**Cationic liver metabolites in wild-type and Nnmt-knockout mice with or without 4T1 breast tumours**

Female BALB/c mice, wild type or lacking nicotinamide N-methyltransferase (NNMT), were sham-operated or implanted subcutaneously with 4T1 breast cancer cells, and livers were taken after 14 days. NNMT consumes S-adenosylmethionine to convert nicotinamide into 1-methylnicotinamide, and the study examines how this hepatic enzyme shapes urea cycle and nucleotide metabolism in tumour-bearing hosts. Amino acids, nucleosides and related cations were measured by liquid chromatography with high-resolution tandem mass spectrometry.

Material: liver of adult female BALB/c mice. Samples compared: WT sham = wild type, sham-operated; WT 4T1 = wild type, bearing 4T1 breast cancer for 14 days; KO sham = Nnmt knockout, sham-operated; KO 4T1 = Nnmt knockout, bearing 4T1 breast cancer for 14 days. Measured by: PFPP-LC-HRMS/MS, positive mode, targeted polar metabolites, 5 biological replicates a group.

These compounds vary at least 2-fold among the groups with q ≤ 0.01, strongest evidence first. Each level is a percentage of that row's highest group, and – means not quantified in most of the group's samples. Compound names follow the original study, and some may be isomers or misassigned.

* Deoxycytidine; WT sham = 7, WT 4T1 = 100, KO sham = 4, KO 4T1 = 84
* Pyridoxamine; WT sham = 6, WT 4T1 = 8, KO sham = 4, KO 4T1 = 100
* Cytidine; WT sham = 25, WT 4T1 = 68, KO sham = 24, KO 4T1 = 100
* Cysteine; WT sham = 22, WT 4T1 = 55, KO sham = 40, KO 4T1 = 100
* N-Formylkynurenine; WT sham = 45, WT 4T1 = 23, KO sham = 100, KO 4T1 = 40
* Phosphoethanolamine; WT sham = 47, WT 4T1 = 100, KO sham = 44, KO 4T1 = 95
* S-Adenosylhomocysteine; WT sham = 66, WT 4T1 = 33, KO sham = 100, KO 4T1 = 44
* Hydroxyproline; WT sham = 24, WT 4T1 = 86, KO sham = 91, KO 4T1 = 100
* Glutathione disulfide; WT sham = 100, WT 4T1 = 38, KO sham = 73, KO 4T1 = 89
* Betaine; WT sham = 29, WT 4T1 = 62, KO sham = 100, KO 4T1 = 88
* NAD+; WT sham = 90, WT 4T1 = 40, KO sham = 100, KO 4T1 = 59
* Trigonelline; WT sham = 37, WT 4T1 = 53, KO sham = 84, KO 4T1 = 100
* Arginine; WT sham = 46, WT 4T1 = 100, KO sham = 52, KO 4T1 = 97

Deoxycytidine and cytidine are higher in tumour-bearing livers of both genotypes, as is arginine. Trigonelline, another methylated pyridine, is highest in knockout livers, consistent with an alternative route for methyl groups when NNMT is missing.